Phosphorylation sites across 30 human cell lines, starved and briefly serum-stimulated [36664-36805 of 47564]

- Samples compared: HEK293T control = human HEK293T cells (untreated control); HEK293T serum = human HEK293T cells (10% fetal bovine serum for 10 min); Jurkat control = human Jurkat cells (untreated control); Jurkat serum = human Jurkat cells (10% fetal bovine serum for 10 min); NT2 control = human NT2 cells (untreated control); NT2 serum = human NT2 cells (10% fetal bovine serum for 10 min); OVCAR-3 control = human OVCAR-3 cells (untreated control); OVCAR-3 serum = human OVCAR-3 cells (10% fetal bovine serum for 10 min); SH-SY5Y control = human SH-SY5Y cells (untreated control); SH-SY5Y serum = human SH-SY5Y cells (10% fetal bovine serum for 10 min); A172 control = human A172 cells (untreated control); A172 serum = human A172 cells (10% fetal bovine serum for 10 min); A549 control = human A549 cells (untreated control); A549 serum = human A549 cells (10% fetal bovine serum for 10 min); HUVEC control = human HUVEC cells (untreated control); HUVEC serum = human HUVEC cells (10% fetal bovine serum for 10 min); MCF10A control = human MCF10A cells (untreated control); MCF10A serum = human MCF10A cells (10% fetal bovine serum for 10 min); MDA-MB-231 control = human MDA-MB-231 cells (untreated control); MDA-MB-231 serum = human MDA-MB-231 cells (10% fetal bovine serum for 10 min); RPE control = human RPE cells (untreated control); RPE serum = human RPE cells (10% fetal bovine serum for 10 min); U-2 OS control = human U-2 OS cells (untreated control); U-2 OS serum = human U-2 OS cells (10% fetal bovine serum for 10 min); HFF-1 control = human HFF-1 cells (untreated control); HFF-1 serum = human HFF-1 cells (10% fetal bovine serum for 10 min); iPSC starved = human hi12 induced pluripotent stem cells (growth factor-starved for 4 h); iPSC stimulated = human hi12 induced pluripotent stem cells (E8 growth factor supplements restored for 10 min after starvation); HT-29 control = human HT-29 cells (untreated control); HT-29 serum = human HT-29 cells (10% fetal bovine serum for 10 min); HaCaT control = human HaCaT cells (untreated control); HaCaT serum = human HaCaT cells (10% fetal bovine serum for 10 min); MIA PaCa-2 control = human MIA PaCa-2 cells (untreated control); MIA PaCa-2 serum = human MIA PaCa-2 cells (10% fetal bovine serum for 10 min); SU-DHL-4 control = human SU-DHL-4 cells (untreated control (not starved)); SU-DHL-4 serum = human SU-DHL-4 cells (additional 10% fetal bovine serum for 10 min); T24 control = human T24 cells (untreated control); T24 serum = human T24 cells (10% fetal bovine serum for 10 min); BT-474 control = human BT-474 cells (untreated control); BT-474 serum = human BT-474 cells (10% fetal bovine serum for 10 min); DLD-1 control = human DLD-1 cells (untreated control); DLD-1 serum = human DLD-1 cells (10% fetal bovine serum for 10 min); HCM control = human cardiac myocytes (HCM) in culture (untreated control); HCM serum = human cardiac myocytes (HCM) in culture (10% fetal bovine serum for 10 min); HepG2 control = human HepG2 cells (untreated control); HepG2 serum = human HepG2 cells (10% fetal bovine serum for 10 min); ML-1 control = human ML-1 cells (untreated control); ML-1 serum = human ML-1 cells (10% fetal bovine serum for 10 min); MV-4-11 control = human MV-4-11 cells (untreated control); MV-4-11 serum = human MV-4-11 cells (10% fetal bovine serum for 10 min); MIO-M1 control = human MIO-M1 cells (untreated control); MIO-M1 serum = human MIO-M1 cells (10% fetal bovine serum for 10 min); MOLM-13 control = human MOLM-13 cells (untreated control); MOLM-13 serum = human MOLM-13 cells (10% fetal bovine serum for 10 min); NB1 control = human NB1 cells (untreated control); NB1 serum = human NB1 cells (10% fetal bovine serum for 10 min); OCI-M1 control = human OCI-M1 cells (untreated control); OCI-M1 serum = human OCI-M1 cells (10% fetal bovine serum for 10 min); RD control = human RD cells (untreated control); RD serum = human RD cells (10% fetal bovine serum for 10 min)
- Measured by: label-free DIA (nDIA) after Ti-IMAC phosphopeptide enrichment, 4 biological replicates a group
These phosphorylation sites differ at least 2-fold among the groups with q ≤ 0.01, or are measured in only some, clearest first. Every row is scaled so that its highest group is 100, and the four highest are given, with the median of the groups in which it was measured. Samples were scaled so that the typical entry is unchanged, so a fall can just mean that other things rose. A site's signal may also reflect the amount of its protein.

- CEP97 S413 – Centrosomal protein of 97 kDa [Q8IW35]	MIO-M1 control (100), MIO-M1 serum (1)
- CHRM1 T254 – Muscarinic acetylcholine receptor M1 [P11229]	NB1 control (100), NB1 serum (86), SH-SY5Y control (28), SH-SY5Y serum (24), median of 8 (8)
- RICTOR S1138 – Rapamycin-insensitive companion of mTOR [Q6R327]	A172 serum (100), U-2 OS serum (81), A172 control (50), iPSC stimulated (47), median of 10 (45)
- SAMD11 S640 – Sterile alpha motif domain-containing protein 11 [Q96NU1]	A549 serum (100), ML-1 serum (86), A549 control (67), ML-1 control (56), median of 14 (20)
- CCNL2 S345 – Cyclin-L2 [Q96S94]	Jurkat serum (100), OVCAR-3 control (79), OVCAR-3 serum (66), Jurkat control (55), median of 10 (47)
- ZFP62 S93 – Zinc finger protein 62 homolog [Q8NB50]	HEK293T control (100), HEK293T serum (83), SH-SY5Y serum (54), BT-474 control (33), median of 8 (26)
- NSD3 S673 – Histone-lysine N-methyltransferase NSD3 [Q9BZ95]	RD serum (100), U-2 OS serum (42), U-2 OS control (17), RD control (2)
- LUZP1 T677 – Leucine zipper protein 1 [Q86V48]	Jurkat control (100), Jurkat serum (74), T24 serum (63), U-2 OS serum (33), median of 10 (12)
- CDV3 S197 – Protein CDV3 homolog [Q9UKY7]	HFF-1 control (100), HUVEC serum (86), HUVEC control (49), OVCAR-3 serum (47), median of 14 (29)
- IQSEC1 S874 – IQ motif and SEC7 domain-containing protein 1 [Q6DN90]	MIA PaCa-2 control (100), MIA PaCa-2 serum (69), MCF10A serum (13), MCF10A control (5)
- PARP1 S257 – Poly [ADP-ribose] polymerase 1 [P09874]	SU-DHL-4 control (100), SU-DHL-4 serum (68), Jurkat control (18), Jurkat serum (1)
- HSPA5 S448 – Endoplasmic reticulum chaperone BiP [P11021]	ML-1 serum (100), ML-1 control (100), HFF-1 control (46), HFF-1 serum (24), median of 8 (11)
- MCM9 S883 – DNA helicase MCM9 [Q9NXL9]	HEK293T control (100), HEK293T serum (98), OVCAR-3 serum (40), BT-474 serum (35), median of 30 (19)
- CNOT2 S406 – CCR4-NOT transcription complex subunit 2 [Q9NZN8]	SU-DHL-4 serum (100), OCI-M1 serum (79), MOLM-13 control (73), OCI-M1 control (72), median of 8 (16)
- RASGRP1 T444 – RAS guanyl-releasing protein 1 [O95267]	HCM serum (100), HCM control (23), Jurkat control (6), Jurkat serum (3)
- ARHGAP29 S492 – Rho GTPase-activating protein 29 [Q52LW3]	HCM serum (100), HCM control (26), HUVEC serum (20), DLD-1 serum (16), median of 6 (16)
- NEO1 S1220 – Neogenin [Q92859]	OCI-M1 serum (100), OCI-M1 control (40), ML-1 control (28), ML-1 serum (14), median of 6 (14)
- BACH1 S718 – Transcription regulator protein BACH1 [O14867]	NT2 serum (100), NT2 control (83), DLD-1 serum (63), DLD-1 control (45), median of 12 (23)
- MBTPS1 S166 – Membrane-bound transcription factor site-1 protease [Q14703]	T24 control (100), HepG2 serum (94), MOLM-13 control (66), OCI-M1 control (51), median of 10 (36)
- UBASH3A S382 – Ubiquitin-associated and SH3 domain-containing protein A [P57075]	Jurkat control (100), Jurkat serum (94), OCI-M1 serum (8), OCI-M1 control (8)
- MRTFB S541 – Myocardin-related transcription factor B [Q9ULH7]	MCF10A serum (100), ML-1 serum (29), MCF10A control (3), ML-1 control (1)
- AUTS2 T1238 – Autism susceptibility gene 2 protein [Q8WXX7]	BT-474 control (100), BT-474 serum (82), SH-SY5Y control (81), SH-SY5Y serum (72), median of 6 (72)
- FOXO3B S170 – Forkhead box protein O3B [A0A2Z4LIS9]	HEK293T control (100), HEK293T serum (73), iPSC starved (71), iPSC stimulated (47), median of 10 (33)
- TFAP2B S133 – Transcription factor AP-2-beta [Q92481]	SH-SY5Y serum (100), SH-SY5Y control (22), A172 serum (18), A172 control (2)
- MINDY2 S72 – Ubiquitin carboxyl-terminal hydrolase MINDY-2 [Q8NBR6]	HaCaT control (100), HT-29 control (88), HT-29 serum (30), HCM control (22), median of 12 (15)
- BSN S1362 – Protein bassoon [Q9UPA5]	NB1 serum (100), NB1 control (100), SH-SY5Y serum (12), SH-SY5Y control (11)
- MAP4K1 S586 – Mitogen-activated protein kinase kinase kinase kinase 1 [Q92918]	SU-DHL-4 control (100), SU-DHL-4 serum (76), Jurkat control (26), Jurkat serum (25), median of 6 (25)
- NFATC1 Y268 – Nuclear factor of activated T-cells, cytoplasmic 1 [O95644]	SU-DHL-4 serum (100), HUVEC control (93), HUVEC serum (76), MV-4-11 control (62), median of 10 (42)
- CENPF S106 – Centromere protein F [P49454]	OVCAR-3 control (100), BT-474 serum (64), HEK293T serum (63), OVCAR-3 serum (61), median of 16 (38)
- EXOC8 S372 – Exocyst complex component 8 [Q8IYI6]	Jurkat serum (100), OCI-M1 control (87), MDA-MB-231 serum (60), ML-1 control (50), median of 20 (31)
- MIA2 S1185 – Melanoma inhibitory activity protein 2 [Q96PC5]	NB1 control (100), NB1 serum (88), RD control (32), RD serum (22), median of 6 (22)
- BICD2 S224 – Protein bicaudal D homolog 2 [Q8TD16]	MDA-MB-231 serum (100), MDA-MB-231 control (62), U-2 OS serum (34), U-2 OS control (33), median of 12 (21)
- PSD S17 – PH and SEC7 domain-containing protein 1 [A5PKW4]	HEK293T control (100), HEK293T serum (73), OVCAR-3 control (4), OVCAR-3 serum (3)
- RUNX1 S193 – Runt-related transcription factor 1 [Q01196]	MV-4-11 control (100), MV-4-11 serum (75), Jurkat control (45), MOLM-13 control (42), median of 12 (33)
- ZMAT3 S18 – Zinc finger matrin-type protein 3 [Q9HA38]	RPE control (100), RPE serum (64), HCM control (30), HCM serum (17), median of 6 (17)
- TMEM201 T462 – Transmembrane protein 201 [Q5SNT2]	MOLM-13 serum (100), T24 control (38), HepG2 control (35), HepG2 serum (11), median of 6 (11)
- RPN1 S528 – Dolichyl-diphosphooligosaccharide--protein glycosyltransferase subunit 1 [P04843]	HepG2 serum (100), NB1 control (71), NB1 serum (49), T24 control (42), median of 18 (27)
- ARHGAP23 S262 – Rho GTPase-activating protein 23 [Q9P227]	NB1 control (100), NB1 serum (2)
- NAV3 S325 – Neuron navigator 3 [Q8IVL0]	RD control (100), HFF-1 control (62), HCM control (52), A172 control (38), median of 10 (17)
- KIAA1328 S484 – Protein hinderin [Q86T90]	MCF10A control (100), BT-474 control (78), MCF10A serum (65), MV-4-11 serum (64), median of 16 (43)
- FAAH S241 – Fatty-acid amide hydrolase 1 [O00519]	HT-29 control (100), HT-29 serum (72), BT-474 control (70), BT-474 serum (54), median of 6 (54)
- ZBTB10 S647 – Zinc finger and BTB domain-containing protein 10 [Q96DT7]	U-2 OS control (100), U-2 OS serum (75), A549 control (27), MDA-MB-231 serum (15), median of 6 (15)
- SYDE2 S60 and/or S64 – Rho GTPase-activating protein SYDE2 [Q5VT97]	U-2 OS control (100), iPSC starved (75), U-2 OS serum (72), OVCAR-3 control (54), median of 24 (35)
- NAV1 T783 – Neuron navigator 1 [Q8NEY1]	NB1 control (100), RD control (46), RD serum (33), T24 control (15), median of 6 (15)
- DGKH S56 – Diacylglycerol kinase eta [Q86XP1]	HaCaT serum (100), MCF10A control (20), NB1 serum (18), HCM serum (14), median of 8 (12)
- PHLDB3 T83 – Pleckstrin homology-like domain family B member 3 [Q6NSJ2]	BT-474 control (100), BT-474 serum (71), HT-29 control (15), HT-29 serum (11), median of 6 (11)
- CABIN1 S447 – Calcineurin-binding protein cabin-1 [Q9Y6J0]	MV-4-11 serum (100), MV-4-11 control (98), SU-DHL-4 control (68), OCI-M1 control (48), median of 16 (23)
- PHIP S641 – PH-interacting protein [Q8WWQ0]	iPSC stimulated (100), iPSC starved (1)
- COPG1 Y646 – Coatomer subunit gamma-1 [Q9Y678]	HFF-1 serum (100), NB1 serum (84), NB1 control (75), HFF-1 control (48), median of 10 (47)
- HID1 S640 – Protein HID1 [Q8IV36]	HUVEC serum (100), BT-474 serum (73), BT-474 control (58), HUVEC control (43), median of 8 (21)
- CHMP7 S429 – Charged multivesicular body protein 7 [Q8WUX9]	A172 serum (100), MOLM-13 control (88), A172 control (72), MOLM-13 serum (21), median of 12 (16)
- MICALL1 S498 – MICAL-like protein 1 [Q8N3F8]	HFF-1 serum (100), HFF-1 control (2)
- CCDC97 T47 – Coiled-coil domain-containing protein 97 [Q96F63]	MOLM-13 control (100), MOLM-13 serum (72), RD serum (62), RD control (49), median of 20 (18)
- DSTYK S10 – Dual serine/threonine and tyrosine protein kinase [Q6XUX3]	HCM serum (100), RD serum (57), HFF-1 serum (53), OVCAR-3 serum (52), median of 8 (36)
- PALB2 S133 – Partner and localizer of BRCA2 [Q86YC2]	NT2 serum (100), OCI-M1 serum (93), MOLM-13 serum (83), OCI-M1 control (70), median of 8 (53)
- MICAL3 S1701 – [F-actin]-monooxygenase MICAL3 [Q7RTP6]	OVCAR-3 control (100), ML-1 control (85), ML-1 serum (73), OVCAR-3 serum (65), median of 24 (22)
- GPHN S280 – Gephyrin [Q9NQX3]	OVCAR-3 serum (100), OVCAR-3 control (51), U-2 OS serum (16), ML-1 serum (14), median of 8 (7)
- EP400 S736 – E1A-binding protein p400 [Q96L91]	ML-1 control (100), ML-1 serum (87), MIO-M1 control (85), RPE serum (46), median of 10 (38)
- JCAD S971 – Junctional cadherin 5-associated protein [Q9P266]	HFF-1 serum (100), HFF-1 control (43), HUVEC serum (41), HUVEC control (22), median of 8 (10)
- CEP350 S2839 – Centrosome-associated protein 350 [Q5VT06]	OCI-M1 serum (100), OCI-M1 control (68), MCF10A control (54), HaCaT serum (54), median of 10 (21)
- CHAF1A T316 – Chromatin assembly factor 1 subunit A [Q13111]	iPSC starved (100), iPSC stimulated (69), NT2 control (58), NB1 control (44), median of 8 (30)
- PRR14 S162 – Proline-rich protein 14 [Q9BWN1]	HFF-1 serum (100), HFF-1 control (3)
- PLEKHG3 S1006 – Pleckstrin homology domain-containing family G member 3 [A1L390]	U-2 OS serum (100), U-2 OS control (1)
- HNRNPK Y449 – Heterogeneous nuclear ribonucleoprotein K [P61978]	Jurkat serum (100), Jurkat control (74), MIO-M1 serum (11), OVCAR-3 control (8), median of 10 (5)
- MED13 S1033 – Mediator of RNA polymerase II transcription subunit 13 [Q9UHV7]	HaCaT control (100), HaCaT serum (99), MIA PaCa-2 control (14), MIA PaCa-2 serum (4)
- EZHIP Y433 – EZH inhibitory protein [Q86X51]	U-2 OS control (100), U-2 OS serum (2)
- DIDO1 S1040 – Death-inducer obliterator 1 [Q9BTC0]	HT-29 control (100), HT-29 serum (94), A549 control (84), HaCaT control (74), median of 60 (29)
- DDX19A S346 – ATP-dependent RNA helicase DDX19A [Q9NUU7]	SU-DHL-4 control (100), SU-DHL-4 serum (90), HepG2 control (19), HUVEC control (11), median of 6 (11)
- KEAP1 S35 – Kelch-like ECH-associated protein 1 [Q14145]	NT2 serum (100), RD control (92), RD serum (65), OCI-M1 control (37), median of 14 (23)
- CASKIN1 Y253 – Caskin-1 [Q8WXD9]	OVCAR-3 control (100), OVCAR-3 serum (71), A172 control (46), SH-SY5Y control (44), median of 8 (42)
- ACACA S2343 – Acetyl-CoA carboxylase 1 [Q13085]	BT-474 control (100), OCI-M1 serum (23), NB1 control (11), NB1 serum (10), median of 6 (10)
- DCLRE1A T254 – DNA cross-link repair 1A protein [Q6PJP8]	U-2 OS control (100), NT2 control (20), T24 serum (12), BT-474 control (12), median of 14 (4)
- RC3H1 S531 – Roquin-1 [Q5TC82]	SH-SY5Y serum (100), OVCAR-3 control (79), SH-SY5Y control (71), OVCAR-3 serum (57), median of 8 (47)
- IRAG1 S189 – Inositol 1,4,5-triphosphate receptor associated 1 [Q9Y6F6]	HFF-1 serum (100), HCM serum (25), HFF-1 control (21), HCM control (8)
- SLC30A1 T217 – Proton-coupled zinc antiporter SLC30A1 [Q9Y6M5]	ML-1 control (100), ML-1 serum (66), HCM control (16), HCM serum (6)
- PARD3 S717 – Partitioning defective 3 homolog [Q8TEW0]	HUVEC serum (100), ML-1 serum (21), OVCAR-3 serum (14), OVCAR-3 control (7), median of 6 (7)
- GOLGB1 T1260 – Golgin subfamily B member 1 [Q14789]	U-2 OS serum (100), RPE serum (48), OVCAR-3 control (47), MCF10A serum (33), median of 12 (13)
- SNAP25 S154 – Synaptosomal-associated protein 25 [P60880]	SH-SY5Y serum (100), A549 control (62), NB1 control (43), SH-SY5Y control (36), median of 12 (22)
- EPS15 S470 – Epidermal growth factor receptor substrate 15 [P42566]	iPSC stimulated (100), OCI-M1 serum (100), OCI-M1 control (81), NT2 serum (67), median of 18 (22)
- CALD1 S643 – Caldesmon [Q05682]	HCM control (100), OVCAR-3 control (50), HCM serum (42), T24 control (40), median of 8 (37)
- ARHGEF18 T912 – Rho guanine nucleotide exchange factor 18 [Q6ZSZ5]	DLD-1 serum (100), DLD-1 control (70), HCM serum (8), HCM control (3)
- CCP110 S641 – Centriolar coiled-coil protein of 110 kDa [O43303]	T24 serum (100), HaCaT serum (52), HaCaT control (40), OVCAR-3 control (33), median of 8 (22)
- LUC7L2 S383 – Putative RNA-binding protein Luc7-like 2 [Q9Y383]	Jurkat control (100), HEK293T control (72), OVCAR-3 control (50), SH-SY5Y control (15), median of 10 (10)
- ABLIM3 S408 – Actin-binding LIM protein 3 [O94929]	RD serum (100), RD control (76), U-2 OS control (27), U-2 OS serum (2)
- IRS1 S383 – Insulin receptor substrate 1 [P35568]	HT-29 control (100), HepG2 control (91), HCM control (79), ML-1 control (31), median of 10 (14)
- WNK3 S701 – Serine/threonine-protein kinase WNK3 [Q9BYP7]	NT2 serum (100), NT2 control (54), iPSC stimulated (49), SH-SY5Y serum (44), median of 8 (34)
- ZC3HAV1 S346 – Zinc finger CCCH-type antiviral protein 1 [Q7Z2W4]	iPSC stimulated (100), HEK293T control (33), HEK293T serum (8), iPSC starved (1)
- ANKRD11 S556 – Ankyrin repeat domain-containing protein 11 [Q6UB99]	Jurkat serum (100), Jurkat control (87), OCI-M1 serum (8), OCI-M1 control (3)
- PIP5K1A S479 – Phosphatidylinositol 4-phosphate 5-kinase type-1 alpha [Q99755]	ML-1 control (100), MIO-M1 serum (11), MIO-M1 control (5), ML-1 serum (4)
- RASA3 S274 – Ras GTPase-activating protein 3 [Q14644]	MOLM-13 control (100), MOLM-13 serum (98), HUVEC control (73), HUVEC serum (60), median of 10 (27)
- CDK5RAP2 S841 – CDK5 regulatory subunit-associated protein 2 [Q96SN8]	Jurkat control (100), Jurkat serum (75), HT-29 control (50), T24 control (47), median of 14 (26)
- ZC3H15 S231 – Zinc finger CCCH domain-containing protein 15 [Q8WU90]	MV-4-11 serum (100), MOLM-13 serum (94), U-2 OS serum (90), NT2 serum (85), median of 30 (30)
- DTL S428 – Denticleless protein homolog [Q9NZJ0]	BT-474 control (100), BT-474 serum (1)
- DOCK1 S1635 – Dedicator of cytokinesis protein 1 [Q14185]	DLD-1 serum (100), iPSC stimulated (96), iPSC starved (8), DLD-1 control (2)
- ZFC3H1 T1333 – Zinc finger C3H1 domain-containing protein [O60293]	MIA PaCa-2 control (100), U-2 OS control (79), OCI-M1 serum (71), MIA PaCa-2 serum (65), median of 10 (55)
- ZNF189 S442 – Zinc finger protein 189 [O75820]	DLD-1 serum (100), DLD-1 control (62), iPSC stimulated (62), iPSC starved (44), median of 14 (28)
- EYA2 T404 – Protein phosphatase EYA2 [O00167]	SU-DHL-4 control (100), SU-DHL-4 serum (81), OVCAR-3 control (29), T24 control (15), median of 6 (15)
- TNKS1BP1 S1178 – 182 kDa tankyrase-1-binding protein [Q9C0C2]	HaCaT serum (100), OVCAR-3 serum (88), OVCAR-3 control (84), HaCaT control (21), median of 6 (21)
- BCLAF1 S564 – Bcl-2-associated transcription factor 1 [Q9NYF8]	T24 control (100), iPSC stimulated (93), OCI-M1 control (82), HEK293T serum (73), median of 54 (35)
- KMT2B S560 – Histone-lysine N-methyltransferase 2B [Q9UMN6]	MIO-M1 serum (100), RPE control (59), MCF10A serum (36), MIO-M1 control (34), median of 10 (20)
- EPPK1 T3709 – Epiplakin [P58107]	HT-29 serum (100), HT-29 control (96), T24 control (81), T24 serum (52), median of 6 (52)
- SFMBT1 S765 – Scm-like with four MBT domains protein 1 [Q9UHJ3]	MV-4-11 control (100), MOLM-13 control (97), MOLM-13 serum (78), MV-4-11 serum (69), median of 14 (27)
- TNS1 T1432 – Tensin-1 [Q9HBL0]	HFF-1 control (100), HFF-1 serum (67), RPE control (65), HCM serum (50), median of 10 (46)
- C2orf49 S184 – Ashwin [Q9BVC5]	MCF10A control (100), T24 control (79), HT-29 serum (56), HaCaT serum (52), median of 14 (20)
- RAI14 S905 – Ankycorbin [Q9P0K7]	HUVEC serum (100), HUVEC control (87), RPE control (72), T24 control (62), median of 10 (55)
- PLEKHG3 S614 – Pleckstrin homology domain-containing family G member 3 [A1L390]	MCF10A control (100), RPE control (38), MCF10A serum (38), U-2 OS serum (28), median of 8 (22)
- PHACTR4 S288 – Phosphatase and actin regulator 4 [Q8IZ21]	OCI-M1 serum (100), OCI-M1 control (41), Jurkat control (10), Jurkat serum (2)
- RIPOR3 T345 – RIPOR family member 3 [Q96MK2]	T24 control (100), OCI-M1 serum (73), T24 serum (69), HFF-1 control (66), median of 10 (54)
- HCFC1 T413 – Host cell factor 1 [P51610]	RPE control (100), ML-1 serum (99), RPE serum (83), DLD-1 serum (55), median of 6 (55)
- VPS13D S1464 – Intermembrane lipid transfer protein VPS13D [Q5THJ4]	MCF10A serum (100), Jurkat serum (69), MCF10A control (69), SU-DHL-4 serum (55), median of 10 (20)
- PAICS T40 – Bifunctional phosphoribosylaminoimidazole carboxylase/phosphoribosylaminoimidazole succinocarboxamide synthetase [P22234]	SH-SY5Y serum (100), SH-SY5Y control (2)
- FAM83B T867 – Protein FAM83B [Q5T0W9]	HaCaT control (100), OVCAR-3 serum (78), HaCaT serum (57), OVCAR-3 control (52), median of 10 (20)
- PRKACA S33 – cAMP-dependent protein kinase catalytic subunit alpha [P17612]	DLD-1 control (100), DLD-1 serum (51), A172 serum (3), A172 control (2)
- CXXC5 S84 – CXXC-type zinc finger protein 5 [Q7LFL8]	MIO-M1 serum (100), SH-SY5Y serum (82), NB1 serum (69), SH-SY5Y control (41), median of 8 (39)
- SRRM2 S1032 – Serine/arginine repetitive matrix protein 2 [Q9UQ35]	HT-29 control (100), RD serum (68), HT-29 serum (31), RD control (29), median of 6 (29)
- ARHGEF6 S101 – Rho guanine nucleotide exchange factor 6 [Q15052]	SU-DHL-4 control (100), MIO-M1 control (87), HFF-1 control (73), SU-DHL-4 serum (57), median of 8 (53)
- BCLAF1 S262 – Bcl-2-associated transcription factor 1 [Q9NYF8]	SH-SY5Y serum (100), Jurkat control (75), MIA PaCa-2 control (42), Jurkat serum (38), median of 28 (12)
- NHSL1 S70 – NHS-like protein 1 [Q5SYE7]	SU-DHL-4 serum (100), SU-DHL-4 control (43), HaCaT serum (4), HaCaT control (2)
- FSD1 T322 – Fibronectin type III and SPRY domain-containing protein 1 [Q9BTV5]	SH-SY5Y serum (100), SH-SY5Y control (91), NB1 control (56), NB1 serum (49), median of 6 (49)
- TMF1 T163 – TATA element modulatory factor [P82094]	A172 control (100), HFF-1 control (85), RPE serum (76), HFF-1 serum (75), median of 20 (23)
- CTTN S432 – Src substrate cortactin [Q14247]	MCF10A serum (100), A549 control (61), HEK293T serum (19), MDA-MB-231 serum (15), median of 8 (11)
- PRC1 T491 – Protein regulator of cytokinesis 1 [O43663]	T24 serum (100), T24 control (95), RD control (31), BT-474 serum (29), median of 6 (29)
- PTPN13 S302 – Tyrosine-protein phosphatase non-receptor type 13 [Q12923]	HaCaT control (100), ML-1 control (79), HaCaT serum (8), ML-1 serum (3)
- PLEKHG2 S1304 – Pleckstrin homology domain-containing family G member 2 [Q9H7P9]	OVCAR-3 control (100), OVCAR-3 serum (2)
- KIF2C S153 – Kinesin-like protein KIF2C [Q99661]	MIO-M1 control (100), MIO-M1 serum (37), OVCAR-3 control (14), OVCAR-3 serum (5)
- CDC42EP1 Y154 – Cdc42 effector protein 1 [Q00587]	MIO-M1 control (100), HepG2 control (83), HepG2 serum (44), OVCAR-3 control (42), median of 8 (31)
- ACADVL S517 – Very long-chain specific acyl-CoA dehydrogenase, mitochondrial [P49748]	A172 serum (100), OCI-M1 control (95), HepG2 control (76), MV-4-11 serum (71), median of 18 (29)
- AKAP11 S1636 – A-kinase anchor protein 11 [Q9UKA4]	HCM control (100), HCM serum (57), MIO-M1 serum (12), MIO-M1 control (4)
- PLEKHA4 T622 and/or S624 – Pleckstrin homology domain-containing family A member 4 [Q9H4M7]	HCM serum (100), HCM control (69), RD serum (62), RD control (58), median of 6 (58)
- RPSA S75 – Small ribosomal subunit protein uS2 [P08865]	MOLM-13 serum (100), MOLM-13 control (1)
- SVIL S1425 – Supervillin [O95425]	HCM control (100), HCM serum (49), HFF-1 control (35), ML-1 control (32), median of 8 (29)
- ALMS1 S2361 – Centrosome-associated protein ALMS1 [Q8TCU4]	iPSC stimulated (100), MV-4-11 control (65), MV-4-11 serum (53), Jurkat control (49), median of 12 (15)
- CCNT1 S564 – Cyclin-T1 [O60563]	HaCaT serum (100), HaCaT control (3)
- TEC Y329 – Tyrosine-protein kinase Tec [P42680]	MOLM-13 control (100), MOLM-13 serum (70), MV-4-11 serum (48), MV-4-11 control (31), median of 6 (31)
- PGLS S178 – 6-phosphogluconolactonase [O95336]	MV-4-11 serum (100), MV-4-11 control (3)
- ACSL3 Y351 – Fatty acid CoA ligase Acsl3 [O95573]	SU-DHL-4 control (100), U-2 OS serum (10), MOLM-13 serum (8), iPSC starved (7), median of 10 (4)
- NUP153 S500 – Nuclear pore complex protein Nup153 [P49790]	SU-DHL-4 control (100), SU-DHL-4 serum (76), HepG2 control (56), SH-SY5Y control (56), median of 8 (55)
- SRRM2 S2388 – Serine/arginine repetitive matrix protein 2 [Q9UQ35]	HFF-1 serum (100), MIO-M1 serum (68), ML-1 serum (36), HCM serum (32), median of 8 (9)
- ARHGAP18 S2 – Rho GTPase-activating protein 18 [Q8N392]	A172 serum (100), HT-29 serum (54), RPE control (50), HepG2 control (45), median of 14 (31)
- NCF4 S166 – Neutrophil cytosol factor 4 [Q15080]	SU-DHL-4 serum (100), SU-DHL-4 control (99), MV-4-11 control (32), MV-4-11 serum (21), median of 6 (21)
- PRR14 S29 – Proline-rich protein 14 [Q9BWN1]	HEK293T control (100), BT-474 control (53), BT-474 serum (48), HEK293T serum (47), median of 14 (16)
- LOC114841035 S48 – Uncharacterized protein [A0A494C030]	A172 control (100), A172 serum (89), BT-474 serum (85), U-2 OS control (75), median of 10 (62)